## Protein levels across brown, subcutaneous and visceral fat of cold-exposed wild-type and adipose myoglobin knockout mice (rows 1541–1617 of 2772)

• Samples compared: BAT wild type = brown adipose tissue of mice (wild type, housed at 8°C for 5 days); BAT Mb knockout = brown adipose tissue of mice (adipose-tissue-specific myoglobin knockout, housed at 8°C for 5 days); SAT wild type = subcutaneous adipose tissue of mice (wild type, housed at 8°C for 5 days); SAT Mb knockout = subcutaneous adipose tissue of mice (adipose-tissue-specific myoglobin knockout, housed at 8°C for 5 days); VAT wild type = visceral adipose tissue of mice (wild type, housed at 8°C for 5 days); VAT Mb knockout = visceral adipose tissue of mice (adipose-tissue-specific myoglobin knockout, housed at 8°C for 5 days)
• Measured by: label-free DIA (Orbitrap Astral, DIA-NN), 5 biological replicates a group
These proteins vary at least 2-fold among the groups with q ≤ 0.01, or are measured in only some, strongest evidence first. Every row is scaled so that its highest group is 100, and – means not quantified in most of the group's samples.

Fbln1 (Fibulin-1) [Q08879]: BAT wild type = 30, BAT Mb knockout = 24, SAT wild type = 44, SAT Mb knockout = 52, VAT wild type = 100, VAT Mb knockout = 78; Plekhg5 (Pleckstrin homology domain-containing family G member 5) [Q66T02]: BAT wild type = 35, BAT Mb knockout = 34, SAT wild type = 76, SAT Mb knockout = 90, VAT wild type = 91, VAT Mb knockout = 100; Txnrd1 (Thioredoxin reductase 1, cytoplasmic) [Q9JMH6]: BAT wild type = 100, BAT Mb knockout = 100, SAT wild type = 47, SAT Mb knockout = 45, VAT wild type = 49, VAT Mb knockout = 43; Fnbp1l (Formin-binding protein 1-like) [Q8K012]: BAT wild type = 100, BAT Mb knockout = 89, SAT wild type = 48, SAT Mb knockout = 46, VAT wild type = 55, VAT Mb knockout = 52; Ptprj (Receptor-type tyrosine-protein phosphatase eta) [Q64455]: BAT wild type = 35, BAT Mb knockout = 31, SAT wild type = 69, SAT Mb knockout = 82, VAT wild type = 93, VAT Mb knockout = 100; Ddr2 (Discoidin domain-containing receptor 2) [Q62371]: BAT wild type = 40, BAT Mb knockout = 46, SAT wild type = 83, SAT Mb knockout = 84, VAT wild type = 100, VAT Mb knockout = 96; Npr3 (Atrial natriuretic peptide receptor 3) [P70180]: BAT wild type = 35, BAT Mb knockout = 44, SAT wild type = 73, SAT Mb knockout = 89, VAT wild type = 80, VAT Mb knockout = 100; Vldlr (Very low-density lipoprotein receptor) [P98156]: BAT wild type = 100, BAT Mb knockout = 97, SAT wild type = 51, SAT Mb knockout = 61, VAT wild type = 37, VAT Mb knockout = 44; Tango6 (Transport and Golgi organization protein 6 homolog) [Q8C3S2]: BAT wild type = 40, BAT Mb knockout = 42, SAT wild type = 97, SAT Mb knockout = 89, VAT wild type = 100, VAT Mb knockout = 98; Trir (Telomerase RNA component interacting RNase) [Q9D735]: BAT wild type = 91, BAT Mb knockout = 100, SAT wild type = 38, SAT Mb knockout = 42, VAT wild type = 56, VAT Mb knockout = 45; Fermt3 (Fermitin family homolog 3) [Q8K1B8]: BAT wild type = 26, BAT Mb knockout = 25, SAT wild type = 43, SAT Mb knockout = 42, VAT wild type = 100, VAT Mb knockout = 100; Rpl31 (Large ribosomal subunit protein eL31) [P62900]: BAT wild type = 91, BAT Mb knockout = 100, SAT wild type = 45, SAT Mb knockout = 38, VAT wild type = 42, VAT Mb knockout = 38; Nqo1 (NAD(P)H dehydrogenase [quinone] 1) [Q64669]: BAT wild type = 35, BAT Mb knockout = 36, SAT wild type = 100, SAT Mb knockout = 87, VAT wild type = 71, VAT Mb knockout = 62; Msra (Mitochondrial peptide methionine sulfoxide reductase) [Q9D6Y7]: BAT wild type = 100, BAT Mb knockout = 100, SAT wild type = 58, SAT Mb knockout = 50, VAT wild type = 43, VAT Mb knockout = 41.
Dab2 (Disabled homolog 2) [P98078]: BAT wild type = 40, BAT Mb knockout = 38, SAT wild type = 81, SAT Mb knockout = 100, VAT wild type = 82, VAT Mb knockout = 79; Rps21 (Small ribosomal subunit protein eS21) [Q9CQR2]: BAT wild type = 89, BAT Mb knockout = 100, SAT wild type = 50, SAT Mb knockout = 47, VAT wild type = 45, VAT Mb knockout = 40; Acvr1c (Activin receptor type-1C) [Q8K348]: BAT wild type = 39, BAT Mb knockout = 36, SAT wild type = 96, SAT Mb knockout = 100, VAT wild type = 85, VAT Mb knockout = 95; Wdr47 (WD repeat-containing protein 47) [Q8CGF6]: BAT wild type = 42, BAT Mb knockout = 39, SAT wild type = 100, SAT Mb knockout = 87, VAT wild type = 80, VAT Mb knockout = 92; Toe1 (Target of EGR1 protein 1) [Q9D2E2]: BAT wild type = 45, BAT Mb knockout = 37, SAT wild type = 100, SAT Mb knockout = 83, VAT wild type = 81, VAT Mb knockout = 72; Anxa6 (Annexin A6) [P14824]: BAT wild type = 41, BAT Mb knockout = 38, SAT wild type = 98, SAT Mb knockout = 100, VAT wild type = 83, VAT Mb knockout = 82; Vwa1 (von Willebrand factor A domain-containing protein 1) [Q8R2Z5]: BAT wild type = 100, BAT Mb knockout = 82, SAT wild type = 35, SAT Mb knockout = 39, VAT wild type = 60, VAT Mb knockout = 37; Gbp2 (Guanylate-binding protein 2) [Q9Z0E6]: BAT wild type = 46, BAT Mb knockout = 44, SAT wild type = 96, SAT Mb knockout = 91, VAT wild type = 92, VAT Mb knockout = 100; Foxred1 (FAD-dependent oxidoreductase domain-containing protein 1) [Q3TQB2]: BAT wild type = 100, BAT Mb knockout = 100, SAT wild type = 52, SAT Mb knockout = 29, VAT wild type = 36, VAT Mb knockout = 35; Ndn (Necdin) [P25233]: BAT wild type = 100, BAT Mb knockout = 82, SAT wild type = 31, SAT Mb knockout = 28, VAT wild type = 24, VAT Mb knockout = 32; Adgrf5 (Adhesion G protein-coupled receptor F5) [G5E8Q8]: BAT wild type = 100, BAT Mb knockout = 89, SAT wild type = 52, SAT Mb knockout = 46, VAT wild type = 37, VAT Mb knockout = 40; Tmco1 (Calcium load-activated calcium channel) [Q921L3]: BAT wild type = 98, BAT Mb knockout = 100, SAT wild type = 54, SAT Mb knockout = 45, VAT wild type = 39, VAT Mb knockout = 44; Rpl18a (Large ribosomal subunit protein eL20) [P62717]: BAT wild type = 100, BAT Mb knockout = 96, SAT wild type = 31, SAT Mb knockout = 30, VAT wild type = 29, VAT Mb knockout = 43; Ogfod1 (Prolyl 3-hydroxylase OGFOD1) [Q3U0K8]: BAT wild type = 77, BAT Mb knockout = 100, SAT wild type = 35, SAT Mb knockout = 38, VAT wild type = 39, VAT Mb knockout = 37.
Btf3 (Transcription factor BTF3) [Q64152]: BAT wild type = 98, BAT Mb knockout = 100, SAT wild type = 30, SAT Mb knockout = 33, VAT wild type = 31, VAT Mb knockout = 32; Hdac4 (Histone deacetylase 4) [Q6NZM9]: BAT wild type = 40, BAT Mb knockout = 33, SAT wild type = 100, SAT Mb knockout = 89, VAT wild type = 80, VAT Mb knockout = 80; Agpat5 (1-acyl-sn-glycerol-3-phosphate acyltransferase epsilon) [Q9D1E8]: BAT wild type = 100, BAT Mb knockout = 84, SAT wild type = 32, SAT Mb knockout = 36, VAT wild type = 37, VAT Mb knockout = 35; Ripk1 (Receptor-interacting serine/threonine-protein kinase 1) [Q60855]: BAT wild type = 48, BAT Mb knockout = 49, SAT wild type = 98, SAT Mb knockout = 96, VAT wild type = 100, VAT Mb knockout = 95; Rps23 (Small ribosomal subunit protein uS12) [P62267]: BAT wild type = 100, BAT Mb knockout = 87, SAT wild type = 44, SAT Mb knockout = 43, VAT wild type = 33, VAT Mb knockout = 49; Apoe (Apolipoprotein E) [P08226]: BAT wild type = 30, BAT Mb knockout = 37, SAT wild type = 80, SAT Mb knockout = 67, VAT wild type = 100, VAT Mb knockout = 89; Dennd1a (DENN domain-containing protein 1A) [Q8K382]: BAT wild type = 36, BAT Mb knockout = 38, SAT wild type = 92, SAT Mb knockout = 96, VAT wild type = 100, VAT Mb knockout = 92; Vps26c (Vacuolar protein sorting-associated protein 26C) [O35075]: BAT wild type = 42, BAT Mb knockout = 49, SAT wild type = 79, SAT Mb knockout = 84, VAT wild type = 80, VAT Mb knockout = 100; Faim (Fas apoptotic inhibitory molecule 1) [Q9WUD8]: BAT wild type = 38, BAT Mb knockout = 46, SAT wild type = 83, SAT Mb knockout = 93, VAT wild type = 100, VAT Mb knockout = 96; Plpbp (Pyridoxal phosphate homeostasis protein) [Q9Z2Y8]: BAT wild type = 100, BAT Mb knockout = 82, SAT wild type = 44, SAT Mb knockout = 42, VAT wild type = 46, VAT Mb knockout = 43; Stk25 (Serine/threonine-protein kinase 25) [Q9Z2W1]: BAT wild type = 45, BAT Mb knockout = 45, SAT wild type = 100, SAT Mb knockout = 96, VAT wild type = 88, VAT Mb knockout = 100; Rock2 (Rho-associated protein kinase 2) [P70336]: BAT wild type = 42, BAT Mb knockout = 46, SAT wild type = 86, SAT Mb knockout = 80, VAT wild type = 100, VAT Mb knockout = 95; Lrrn4cl (LRRN4 C-terminal-like protein) [Q3TYX2]: BAT wild type = 27, BAT Mb knockout = 29, SAT wild type = 64, SAT Mb knockout = 87, VAT wild type = 72, VAT Mb knockout = 100; Ntpcr (Cancer-related nucleoside-triphosphatase homolog) [Q9CQA9]: BAT wild type = 50, BAT Mb knockout = 41, SAT wild type = 74, SAT Mb knockout = 92, VAT wild type = 100, VAT Mb knockout = 97.
Prkcb (Protein kinase C beta type) [P68404]: BAT wild type = 33, BAT Mb knockout = 31, SAT wild type = 86, SAT Mb knockout = 88, VAT wild type = 99, VAT Mb knockout = 100; Asrgl1 (Isoaspartyl peptidase/L-asparaginase) [Q8C0M9]: BAT wild type = 43, BAT Mb knockout = 39, SAT wild type = 100, SAT Mb knockout = 85, VAT wild type = 84, VAT Mb knockout = 81; Myl12b (Myosin regulatory light chain 12B) [Q3THE2]: BAT wild type = 100, BAT Mb knockout = 72, SAT wild type = 32, SAT Mb knockout = 28, VAT wild type = 51, VAT Mb knockout = 42; Ctss (Cathepsin S) [O70370]: BAT wild type = 27, BAT Mb knockout = 26, SAT wild type = 35, SAT Mb knockout = 61, VAT wild type = 100, VAT Mb knockout = 92; Tbc1d17 (TBC1 domain family member 17) [Q8BYH7]: BAT wild type = 42, BAT Mb knockout = 39, SAT wild type = 100, SAT Mb knockout = 86, VAT wild type = 99, VAT Mb knockout = 86; Sos2 (Son of sevenless homolog 2) [Q02384]: BAT wild type = 45, BAT Mb knockout = 38, SAT wild type = 100, SAT Mb knockout = 86, VAT wild type = 65, VAT Mb knockout = 68; Trip6 (Thyroid receptor-interacting protein 6) [Q9Z1Y4]: BAT wild type = 34, BAT Mb knockout = 36, SAT wild type = 100, SAT Mb knockout = 90, VAT wild type = 66, VAT Mb knockout = 77; Hectd1 (E3 ubiquitin-protein ligase HECTD1) [Q69ZR2]: BAT wild type = 45, BAT Mb knockout = 51, SAT wild type = 97, SAT Mb knockout = 98, VAT wild type = 100, VAT Mb knockout = 94; Plxnb2 (Plexin-B2) [B2RXS4]: BAT wild type = 35, BAT Mb knockout = 37, SAT wild type = 60, SAT Mb knockout = 66, VAT wild type = 100, VAT Mb knockout = 94; Dock5 (Dedicator of cytokinesis protein 5) [B2RY04]: BAT wild type = 38, BAT Mb knockout = 38, SAT wild type = 75, SAT Mb knockout = 91, VAT wild type = 80, VAT Mb knockout = 100; Eif4b (Eukaryotic translation initiation factor 4B) [Q8BGD9]: BAT wild type = 100, BAT Mb knockout = 98, SAT wild type = 40, SAT Mb knockout = 38, VAT wild type = 49, VAT Mb knockout = 39; Eif2b5 (Translation initiation factor eIF2B subunit epsilon) [Q8CHW4]: BAT wild type = 100, BAT Mb knockout = 87, SAT wild type = 48, SAT Mb knockout = 47, VAT wild type = 45, VAT Mb knockout = 43; Isoc1 (Isochorismatase domain-containing protein 1) [Q91V64]: BAT wild type = 37, BAT Mb knockout = 34, SAT wild type = 100, SAT Mb knockout = 77, VAT wild type = 71, VAT Mb knockout = 82; Iqsec1 (IQ motif and SEC7 domain-containing protein 1) [Q8R0S2]: BAT wild type = 41, BAT Mb knockout = 50, SAT wild type = 88, SAT Mb knockout = 93, VAT wild type = 94, VAT Mb knockout = 100.
Naalad2 (N-acetylated-alpha-linked acidic dipeptidase 2) [Q9CZR2]: BAT wild type = 40, BAT Mb knockout = 36, SAT wild type = 62, SAT Mb knockout = 66, VAT wild type = 93, VAT Mb knockout = 100; Tnip1 (TNFAIP3-interacting protein 1) [Q9WUU8]: BAT wild type = 42, BAT Mb knockout = 41, SAT wild type = 100, SAT Mb knockout = 100, VAT wild type = 88, VAT Mb knockout = 84; Rpl22 (Large ribosomal subunit protein eL22) [P67984]: BAT wild type = 100, BAT Mb knockout = 97, SAT wild type = 32, SAT Mb knockout = 28, VAT wild type = 59, VAT Mb knockout = 49; Cyria (CYFIP-related Rac1 interactor A) [Q8BHZ0]: BAT wild type = 41, BAT Mb knockout = 44, SAT wild type = 87, SAT Mb knockout = 93, VAT wild type = 100, VAT Mb knockout = 98; Txndc12 (Thioredoxin domain-containing protein 12) [Q9CQU0]: BAT wild type = 94, BAT Mb knockout = 100, SAT wild type = 38, SAT Mb knockout = 38, VAT wild type = 44, VAT Mb knockout = 33; Srd5a3 (Polyprenal reductase) [Q9WUP4]: BAT wild type = 39, BAT Mb knockout = 41, SAT wild type = 86, SAT Mb knockout = 90, VAT wild type = 75, VAT Mb knockout = 100; Adrb3 (Beta-3 adrenergic receptor) [P25962]: BAT wild type = 100, BAT Mb knockout = 97, SAT wild type = 22, SAT Mb knockout = 16, VAT wild type = 51, VAT Mb knockout = 30; Nek7 (Serine/threonine-protein kinase Nek7) [Q9ES74]: BAT wild type = 41, BAT Mb knockout = 44, SAT wild type = 77, SAT Mb knockout = 91, VAT wild type = 93, VAT Mb knockout = 100; Lrch3 (DISP complex protein LRCH3) [Q8BVU0]: BAT wild type = 44, BAT Mb knockout = 46, SAT wild type = 100, SAT Mb knockout = 90, VAT wild type = 87, VAT Mb knockout = 82; Lamtor1 (Ragulator complex protein LAMTOR1) [Q9CQ22]: BAT wild type = 86, BAT Mb knockout = 100, SAT wild type = 41, SAT Mb knockout = 46, VAT wild type = 44, VAT Mb knockout = 38; Prkcd (Protein kinase C delta type) [P28867]: BAT wild type = 33, BAT Mb knockout = 30, SAT wild type = 67, SAT Mb knockout = 52, VAT wild type = 89, VAT Mb knockout = 100; Efnb1 (Ephrin-B1) [P52795]: BAT wild type = 88, BAT Mb knockout = 100, SAT wild type = 47, SAT Mb knockout = 44, VAT wild type = 51, VAT Mb knockout = 46; Polr2i (DNA-directed RNA polymerase II subunit RPB9) [P60898]: BAT wild type = 85, BAT Mb knockout = 100, SAT wild type = 23, SAT Mb knockout = 35, VAT wild type = 49, VAT Mb knockout = 38; Rheb (GTP-binding protein Rheb) [Q921J2]: BAT wild type = 43, BAT Mb knockout = 38, SAT wild type = 100, SAT Mb knockout = 93, VAT wild type = 92, VAT Mb knockout = 95.
Enpp3 (Ectonucleotide pyrophosphatase/phosphodiesterase family member 3) [Q6DYE8]: BAT wild type = 30, BAT Mb knockout = 30, SAT wild type = 67, SAT Mb knockout = 74, VAT wild type = 100, VAT Mb knockout = 84; Syne3 (Nesprin-3) [Q4FZC9]: BAT wild type = 44, BAT Mb knockout = 43, SAT wild type = 100, SAT Mb knockout = 99, VAT wild type = 100, VAT Mb knockout = 92; Acad11 (Acyl-CoA dehydrogenase family member 11) [Q80XL6]: BAT wild type = 90, BAT Mb knockout = 100, SAT wild type = 64, SAT Mb knockout = 44, VAT wild type = 36, VAT Mb knockout = 38; Mrc1 (Macrophage mannose receptor 1) [Q61830]: BAT wild type = 41, BAT Mb knockout = 33, SAT wild type = 77, SAT Mb knockout = 100, VAT wild type = 73, VAT Mb knockout = 75; Lmna (Prelamin-A/C) [P48678]: BAT wild type = 49, BAT Mb knockout = 40, SAT wild type = 100, SAT Mb knockout = 92, VAT wild type = 99, VAT Mb knockout = 93; Snta1 (Alpha-1-syntrophin) [Q61234]: BAT wild type = 37, BAT Mb knockout = 34, SAT wild type = 100, SAT Mb knockout = 83, VAT wild type = 62, VAT Mb knockout = 66; Npm1 (Nucleophosmin) [Q61937]: BAT wild type = 95, BAT Mb knockout = 100, SAT wild type = 38, SAT Mb knockout = 43, VAT wild type = 60, VAT Mb knockout = 59.